## Ubiquitin-conjugate pulldown from human IMR90 lung fibroblasts, proliferative and replicatively senescent, with and without bortezomib (1 to 275 of 550)

IMR90 fetal lung fibroblasts were compared at early passage, while still dividing (fewer than 32 population doublings), and after serial passaging into replicative senescence (more than 60 population doublings). Cells in each state were left untreated or exposed for 4 h to 8 µM bortezomib, a proteasome inhibitor that blocks degradation of ubiquitin-tagged proteins. Ubiquitylated proteins were enriched from denaturing urea lysates with the OtUBD ubiquitin-binding probe, so the values reflect ubiquitin-modified protein recovered rather than total protein abundance.

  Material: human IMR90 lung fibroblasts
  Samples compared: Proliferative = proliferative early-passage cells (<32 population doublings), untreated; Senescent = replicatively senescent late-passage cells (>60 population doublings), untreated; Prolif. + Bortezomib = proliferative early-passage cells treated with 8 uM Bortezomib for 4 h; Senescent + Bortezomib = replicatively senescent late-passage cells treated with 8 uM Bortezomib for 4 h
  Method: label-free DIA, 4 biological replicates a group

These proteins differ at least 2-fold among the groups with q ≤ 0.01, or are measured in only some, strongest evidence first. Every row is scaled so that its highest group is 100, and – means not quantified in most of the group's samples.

| symbol | protein id | Proliferative | Senescent | Prolif. + Bortezomib | Senescent + Bortezomib |
| --- | --- | --- | --- | --- | --- |
| RGS4 | P49798 | 4 | – | 100 | 71 |
| ID1 | P41134 | 12 | 9 | 90 | 100 |
| IER5 | Q5VY09 | 11 | 7 | 100 | 81 |
| DUSP1 | P28562 | 10 | 9 | 100 | 96 |
| NDN | Q99608 | 47 | – | 100 | 8 |
| IER2 | Q9BTL4 | 6 | 8 | 100 | 65 |
| CSRNP1 | Q96S65 | – | 6 | 100 | 72 |
| KLF10 | Q13118 | 14 | 10 | 100 | 80 |
| TCEAL9 | Q9UHQ7 | 18 | 16 | 100 | 90 |
| NFE2L2 | Q16236 | 12 | 11 | 100 | 90 |
| FOXL1 | Q12952 | 24 | 16 | 100 | 81 |
| PTGS1 | P23219 | 19 | 100 | 18 | 91 |
| PTTG1 | O95997 | 29 | 17 | 100 | 61 |
| MIDN | Q504T8 | 6 | – | 100 | 71 |
| SCAND1 | P57086 | 20 | 19 | 100 | 92 |
| EGR1 | P18146 | 18 | 11 | 100 | 58 |
| BEX3 | Q00994 | 22 | 18 | 100 | 85 |
| MCL1 | Q07820 | 27 | 22 | 100 | 91 |
| MAGEF1 | Q9HAY2 | – | 12 | 100 | 91 |
| OSER1 | Q9NX31 | 23 | 15 | 100 | 80 |
| CDKN1A | P38936 | 19 | 34 | 75 | 100 |
| SGK1 | O00141 | 18 | 17 | 100 | 85 |
| RNF187 | Q5TA31 | 24 | 21 | 97 | 100 |
| CREB3L2 | Q70SY1 | 24 | 24 | 97 | 100 |
| PTOV1 | Q86YD1 | 31 | 25 | 100 | 82 |
| PINK1 | Q9BXM7 | 16 | 17 | 81 | 100 |
| CCND1 | P24385 | 22 | 35 | 78 | 100 |
| NQO1 | P15559 | 36 | 18 | 100 | 58 |
| AKIRIN2 | Q53H80 | 23 | 16 | 100 | 95 |
| KLF2 | Q9Y5W3 | 10 | 11 | 100 | 73 |
| CREB3 | O43889 | 15 | 16 | 91 | 100 |
| SLC38A5 | Q8WUX1 | 100 | 19 | 96 | – |
| TP53 | P04637 | 27 | 31 | 100 | 92 |
| QNG1 | Q5T6V5 | 100 | 29 | 89 | 24 |
| TP53I11 | O14683 | 100 | 29 | 90 | 21 |
| POMP | Q9Y244 | 34 | 30 | 100 | 89 |
| SFRP1 | Q8N474 | 25 | 100 | 15 | 60 |
| PDE1C | Q14123 | 97 | 24 | 100 | 26 |
| IP6K2 | Q9UHH9 | 21 | 22 | 100 | 85 |
| ID3 | Q02535 | 12 | – | 93 | 100 |
| MARCHF7 | Q9H992 | 29 | 24 | 100 | 83 |
| CLIP3 | Q96DZ5 | 27 | 29 | 88 | 100 |
| GADD45B | O75293 | – | 9 | 100 | 93 |
| TRNP1 | Q6NT89 | 26 | 23 | 87 | 100 |
| AMOTL2 | Q9Y2J4 | 39 | 31 | 100 | 85 |
| MAGED4 | Q96JG8 | 31 | 28 | 100 | 93 |
| MYC | P01106 | 18 | 16 | 100 | 82 |
| MORF4L2 | Q15014 | 39 | 30 | 100 | 89 |
| CRMP1 | Q14194 | 100 | 32 | 92 | 30 |
| ABHD2 | P08910 | 26 | 28 | 98 | 100 |
| EID1 | Q9Y6B2 | 11 | 12 | 100 | 85 |
| PNPLA4 | P41247 | 100 | 16 | 83 | 17 |
| DES | P17661 | 100 | 27 | 98 | 28 |
| ID2 | Q02363 | 12 | – | 100 | 61 |
| QPRT | Q15274 | 25 | 98 | 25 | 100 |
| PRXL2A | Q9BRX8 | 100 | 16 | 92 | 14 |
| CDC20 | Q12834 | 45 | 25 | 100 | 59 |
| SKIL | P12757 | 31 | 23 | 100 | 73 |
| HAPSTR1 | Q14CZ0 | 21 | – | 95 | 100 |
| BRF2 | Q9HAW0 | 33 | 28 | 100 | 88 |
| HERPUD1 | Q15011 | 33 | 36 | 100 | 91 |
| CDC6 | Q99741 | 29 | – | 100 | 44 |
| HMGCR | P04035 | 28 | 28 | 100 | 85 |
| AEN | Q8WTP8 | 43 | 27 | 100 | 76 |
| SERPINB2 | P05120 | 39 | 100 | 35 | 98 |
| COL11A1 | P12107 | 21 | 100 | 22 | 75 |
| FGF5 | P12034 | 29 | 30 | 100 | 94 |
| CALB2 | P22676 | 26 | 99 | 25 | 100 |
| JUNB | P17275 | 39 | 28 | 100 | 75 |
| TOB1 | P50616 | – | 21 | 67 | 100 |
| CBX6 | O95503 | 36 | 35 | 100 | 90 |
| COL1A1 | P02452 | 85 | 100 | 29 | 31 |
| ENC1 | O14682 | 31 | 31 | 100 | 100 |
| ESCO2 | Q56NI9 | 56 | 19 | 100 | 51 |
| CTHRC1 | Q96CG8 | 100 | 40 | 90 | 35 |
| MDM2 | Q00987 | 17 | 23 | 86 | 100 |
| MORF4L1 | Q9UBU8 | 47 | 37 | 100 | 91 |
| ZFAND5 | O76080 | 38 | 30 | 100 | 96 |
| ITPR3 | Q14573 | 40 | 100 | 37 | 85 |
| CCNB1 | P14635 | 48 | 30 | 100 | 65 |
| MRFAP1 | Q9Y605 | 42 | 31 | 100 | 82 |
| TRPC4AP | Q8TEL6 | 40 | 37 | 100 | 96 |
| ETS1 | P14921 | 46 | 32 | 100 | 67 |
| LDOC1 | O95751 | – | 24 | 100 | 94 |
| ETS2 | P15036 | 28 | 21 | 100 | 82 |
| ZSWIM6 | Q9HCJ5 | 25 | 21 | 98 | 100 |
| GDF15 | Q99988 | – | 20 | 100 | 87 |
| PDGFRA | P16234 | 100 | 41 | 84 | 33 |
| ZFP36L1 | Q07352 | 32 | 39 | 87 | 100 |
| CPNE7 | Q9UBL6 | 41 | 100 | 39 | 99 |
| GMNN | O75496 | 55 | 29 | 100 | 57 |
| PCLAF | Q15004 | 57 | 28 | 100 | 56 |
| COL1A2 | P08123 | 85 | 100 | 32 | 37 |
| LPIN3 | Q9BQK8 | 41 | 100 | 36 | 95 |
| COL7A1 | Q02388 | 35 | 100 | 32 | 84 |
| RCAN1 | P53805 | 30 | 33 | 94 | 100 |
| TPGS2 | Q68CL5 | 33 | 29 | 95 | 100 |
| CREB3L1 | Q96BA8 | 45 | 39 | 100 | 90 |
| ZNF703 | Q9H7S9 | 55 | 38 | 100 | 77 |
| FAM199X | Q6PEV8 | 21 | 26 | 85 | 100 |
| PPM1D | O15297 | 41 | 27 | 100 | 73 |
| CHN1 | P15882 | 37 | 48 | 59 | 100 |
| CDT1 | Q9H211 | 38 | 27 | 100 | 58 |
| RLIM | Q9NVW2 | 47 | 37 | 100 | 85 |
| MAFF | Q9ULX9 | 57 | 38 | 100 | 74 |
| TNFAIP2 | Q03169 | 34 | 100 | 38 | 95 |
| ALAS1 | P13196 | 50 | 38 | 100 | 94 |
| MAGED1 | Q9Y5V3 | 49 | 45 | 100 | 93 |
| NUSAP1 | Q9BXS6 | 49 | 30 | 100 | 60 |
| ZFHX4 | Q86UP3 | 91 | 35 | 100 | 40 |
| ZNF503 | Q96F45 | 65 | 24 | 100 | 53 |
| BDKRB1 | P46663 | 79 | 36 | 100 | 43 |
| DYSF | O75923 | 25 | 100 | 32 | 92 |
| ERAP2 | Q6P179 | 44 | 100 | 42 | 90 |
| AGRN | O00468 | 62 | 100 | 40 | 53 |
| TAF13 | Q15543 | 23 | – | 100 | 83 |
| GAS6 | Q14393 | 72 | 100 | 40 | 53 |
| EID2 | Q8N6I1 | 41 | 33 | 92 | 100 |
| ATAD2 | Q6PL18 | 78 | 37 | 100 | 51 |
| KIF22 | Q14807 | 65 | 34 | 100 | 61 |
| AZIN1 | O14977 | 26 | – | 100 | 93 |
| ZNF580 | Q9UK33 | 51 | 34 | 100 | 81 |
| HVCN1 | Q96D96 | 100 | 40 | 88 | 31 |
| ETV3 | P41162 | 50 | 40 | 100 | 90 |
| CD320 | Q9NPF0 | 100 | 44 | 86 | 36 |
| SLC6A6 | P31641 | 92 | 41 | 100 | 48 |
| BNIP3 | Q12983 | 34 | 53 | 72 | 100 |
| NMES1 | Q9C002 | 31 | 100 | 23 | 99 |
| CDC25B | P30305 | 51 | 34 | 100 | 72 |
| STMN3 | Q9NZ72 | 41 | 38 | 99 | 100 |
| NFE2L1 | Q14494 | 31 | 33 | 100 | 96 |
| SNAPC3 | Q92966 | 42 | 39 | 94 | 100 |
| NRIP3 | Q9NQ35 | 31 | 41 | 88 | 100 |
| CCNA2 | P20248 | 67 | 33 | 100 | 60 |
| CPPED1 | Q9BRF8 | 45 | 99 | 44 | 100 |
| SULF1 | Q8IWU6 | 100 | 33 | 88 | 22 |
| AKIP1 | Q9NQ31 | 38 | 30 | 91 | 100 |
| GEM | P55040 | 64 | 34 | 100 | 59 |
| TSPYL1 | Q9H0U9 | 45 | 49 | 87 | 100 |
| PIMREG | Q9BSJ6 | 51 | 32 | 100 | 61 |
| CITED2 | Q99967 | 36 | 30 | 100 | 99 |
| LRR1 | Q96L50 | 48 | 27 | 100 | 72 |
| HMOX1 | P09601 | 51 | 38 | 100 | 90 |
| PPP1R13L | Q8WUF5 | 100 | 51 | 91 | 46 |
| SLC12A7 | Q9Y666 | 100 | 48 | 91 | 42 |
| ZMAT5 | Q9UDW3 | 38 | 39 | 100 | 89 |
| MMADHC | Q9H3L0 | 49 | 43 | 100 | 92 |
| HOXA5 | P20719 | 83 | 43 | 100 | 62 |
| ASXL1 | Q8IXJ9 | 50 | 36 | 100 | 77 |
| WEE1 | P30291 | 63 | 36 | 100 | 58 |
| UBE2S | Q16763 | 62 | 43 | 100 | 74 |
| STEAP1 | Q9UHE8 | 76 | 42 | 100 | 41 |
| SOX11 | P35716 | 35 | 28 | 100 | 62 |
| CD55 | P08174 | 36 | 100 | 30 | 82 |
| MLX | Q9UH92 | 37 | 37 | 100 | 94 |
| ENDOD1 | O94919 | 100 | 35 | 93 | 32 |
| DTL | Q9NZJ0 | 63 | 35 | 100 | 62 |
| BAIAP2L1 | Q9UHR4 | 41 | 96 | 42 | 100 |
| SERPINI1 | Q99574 | 34 | 100 | 26 | 81 |
| CENPE | Q02224 | 56 | 39 | 100 | 73 |
| TPX2 | Q9ULW0 | 57 | 37 | 100 | 71 |
| PLCB4 | A0A7P0MRI8 | 43 | 100 | 43 | 100 |
| CENPU | Q71F23 | 68 | 36 | 100 | 60 |
| SNAI2 | O43623 | 44 | 36 | 100 | 93 |
| PPDPF | Q9H3Y8 | 49 | 36 | 100 | 71 |
| ECT2 | Q9H8V3 | 58 | 38 | 100 | 72 |
| CDCA7 | Q9BWT1 | 59 | 31 | 100 | 52 |
| CPA4 | Q9UI42 | 50 | 100 | 45 | 87 |
| AKR1B10 | O60218 | 100 | 35 | 95 | 40 |
| ELFN1 | P0C7U0 | – | 86 | 27 | 100 |
| IRF6 | O14896 | 100 | 34 | 95 | 32 |
| BLZF1 | Q9H2G9 | 46 | 52 | 90 | 100 |
| BUB1 | O43683 | 59 | 39 | 100 | 69 |
| RRAD | P55042 | 26 | 63 | 35 | 100 |
| CCNB2 | O95067 | 55 | 38 | 100 | 70 |
| FOSL2 | P15408 | 66 | 45 | 100 | 79 |
| PMF1 | Q6P1K2 | 63 | 43 | 100 | 75 |
| CLSPN | Q9HAW4 | 62 | 36 | 100 | 55 |
| KLHL21 | Q9UJP4 | 49 | 50 | 91 | 100 |
| SGCB | Q16585 | 47 | 48 | 88 | 100 |
| HSPA6 | P17066 | 42 | 41 | 75 | 100 |
| PGM5 | Q15124 | 51 | 100 | 47 | 99 |
| TAF7 | Q15545 | 49 | 50 | 94 | 100 |
| ENPP1 | P22413 | 100 | 59 | 83 | 49 |
| TOB2 | Q14106 | 38 | 30 | 87 | 100 |
| GPR155 | Q7Z3F1 | 41 | 100 | 41 | 95 |
| BFAR | Q9NZS9 | 40 | 46 | 87 | 100 |
| CENPF | P49454 | 57 | 42 | 100 | 72 |
| AURKAIP1 | Q9NWT8 | 28 | – | 100 | 90 |
| KIFC1 | Q9BW19 | 71 | 39 | 100 | 60 |
| RGS3 | P49796 | 49 | 44 | 90 | 100 |
| SLBP | Q14493 | 64 | 35 | 100 | 63 |
| CKAP2 | Q8WWK9 | 61 | 40 | 100 | 68 |
| TPGS1 | Q6ZTW0 | 48 | 37 | 100 | 89 |
| RASSF1 | Q9NS23 | 47 | 38 | 100 | 83 |
| TRPV4 | Q9HBA0 | 38 | 100 | 36 | 93 |
| FBXO5 | Q9UKT4 | 68 | 35 | 100 | 55 |
| INSIG1 | O15503 | 31 | 37 | 78 | 100 |
| ATF6 | A0A7P0T9H5 | 52 | 46 | 100 | 89 |
| CTNNAL1 | Q9UBT7 | 64 | 44 | 100 | 76 |
| SDC4 | P31431 | 100 | 81 | 64 | 40 |
| VGLL4 | Q14135 | 47 | 39 | 100 | 83 |
| CGAS | Q8N884 | 86 | 43 | 100 | 42 |
| ADAMTS1 | Q9UHI8 | 91 | 100 | 46 | 43 |
| KIF18A | Q8NI77 | 60 | 34 | 100 | 65 |
| SGO2 | Q562F6 | 50 | 33 | 100 | 60 |
| CCNE2 | O96020 | 60 | 35 | 100 | 44 |
| PDLIM3 | Q53GG5 | 98 | 47 | 100 | 44 |
| STC1 | P52823 | 35 | 47 | 59 | 100 |
| NPTX1 | Q15818 | 50 | 100 | 46 | 82 |
| RBIS | Q8N0T1 | 64 | 43 | 100 | 72 |
| TBX3 | O15119 | 58 | 45 | 100 | 85 |
| CARD16 | Q5EG05 | 43 | 97 | 49 | 100 |
| HELLS | Q9NRZ9 | 87 | 45 | 100 | 53 |
| SLC7A14 | Q8TBB6 | 100 | 44 | 98 | 38 |
| BRMS1 | Q9HCU9 | 58 | 46 | 100 | 94 |
| TAF1B | Q53T94 | 44 | 31 | 100 | 81 |
| UBE2C | O00762 | 69 | 39 | 100 | 58 |
| KIF20A | O95235 | 63 | 41 | 100 | 70 |
| LMO4 | P61968 | 52 | 30 | 100 | 52 |
| SEL1L3 | Q68CR1 | 78 | 34 | 100 | 37 |
| ARID5B | Q14865 | 64 | 49 | 100 | 81 |
| CTAG2 | O75638 | 67 | – | 100 | 28 |
| WSB1 | Q9Y6I7 | 29 | – | 100 | 79 |
| ARHGAP11A | Q6P4F7 | 63 | 35 | 100 | 60 |
| HSPA1A/HSPA1B | P0DMV8 | 47 | 45 | 95 | 100 |
| SOCS5 | O75159 | 44 | 30 | 100 | 62 |
| PIAS3 | Q9Y6X2 | 51 | 49 | 92 | 100 |
| SEMA3C | Q99985 | 47 | 100 | 41 | 70 |
| AKAP12 | Q02952 | 100 | 50 | 87 | 48 |
| RND3 | P61587 | 50 | 55 | 92 | 100 |
| MEX3A | A1L020 | 92 | 40 | 100 | 45 |
| ELL2 | O00472 | 46 | 47 | 100 | 92 |
| ARHGEF28 | Q8N1W1 | 48 | 98 | 45 | 100 |
| CCNG1 | P51959 | 39 | 41 | 100 | 100 |
| RRM2 | P31350 | 72 | 45 | 100 | 66 |
| ZWINT | O95229 | 58 | 42 | 100 | 67 |
| MMP2 | P08253 | 53 | 100 | 45 | 78 |
| UHRF1 | Q96T88 | 91 | 47 | 100 | 52 |
| C1orf216 | Q8TAB5 | 31 | 38 | 82 | 100 |
| PPP1R3C | Q9UQK1 | 27 | 48 | 62 | 100 |
| RFWD3 | Q6PCD5 | 55 | 37 | 100 | 67 |
| TCF12 | Q99081 | 69 | 47 | 100 | 78 |
| TSPAN10 | Q9H1Z9 | 41 | 88 | 47 | 100 |
| NAV2 | Q8IVL1 | 48 | 46 | 100 | 89 |
| CDKN1B | P46527 | 54 | 35 | 100 | 59 |
| MME | P08473 | 50 | 100 | 46 | 87 |
| CCND3 | P30281 | 40 | 55 | 79 | 100 |
| CIB1 | Q99828 | – | 30 | 93 | 100 |
| RBM23 | Q86U06 | 44 | 37 | 100 | 89 |
| RTL8A | Q9BWD3 | 43 | 37 | 100 | 91 |
| DCAF15 | Q66K64 | 53 | 38 | 100 | 62 |
| FOXC2 | Q99958 | 77 | 50 | 100 | 69 |
| ABHD4 | Q8TB40 | 46 | 59 | 80 | 100 |
| HSPA1L | Q53FA3 | 48 | 44 | 81 | 100 |
| AMIGO2 | Q86SJ2 | 99 | 48 | 100 | 38 |
| COL3A1 | P02461 | 84 | 100 | 42 | 42 |
| MORC4 | Q8TE76 | 39 | 43 | 98 | 100 |
| OXTR | P30559 | 38 | 60 | 51 | 100 |
| TK1 | P04183 | 78 | 46 | 100 | 65 |
| CEP20 | Q96NB1 | 56 | 43 | 100 | 80 |
| PNPLA2 | Q96AD5 | 54 | 49 | 99 | 100 |
| IL32 | P24001 | 32 | 52 | 68 | 100 |
| FRY | A0A2R8Y5V8 | 34 | 96 | 39 | 100 |
| SQOR | Q9Y6N5 | 52 | 100 | 49 | 93 |
| CENPT | Q96BT3 | 56 | 43 | 100 | 87 |
| OSGIN1 | Q9UJX0 | 33 | – | 100 | 82 |
| PRIM1 | P49642 | 100 | 57 | 89 | 49 |
| PDCD4 | Q53EL6 | 50 | 74 | 69 | 100 |
| TXNIP | Q9H3M7 | 32 | 94 | 47 | 100 |
| PHETA2 | Q6ICB4 | 100 | 43 | 98 | 50 |
| TWIST2 | Q8WVJ9 | 37 | – | 97 | 100 |
| HPDL | Q96IR7 | 100 | 44 | 89 | 38 |
| SESN2 | P58004 | 47 | 60 | 78 | 100 |
| TNKS2 | Q9H2K2 | 40 | – | 97 | 100 |

Several fast-turnover regulatory proteins peak in the pulldown from bortezomib-treated cells: the immediate-early products IER2, IER5, EGR1 and DUSP1, the anti-apoptotic MCL1, and the stress transcription factor NRF2 (NFE2L2). This fits their known rapid proteasomal degradation: their ubiquitylated forms accumulate when the proteasome is blocked. Even without the drug, more of the cell-cycle inhibitor p21 (CDKN1A) and cyclin D1 is recovered from senescent than from proliferative cells, while necdin was not detected in the pulldown from untreated senescent cells. The four replicates per group are cultures split from a single growth-curve culture, not independent cultures.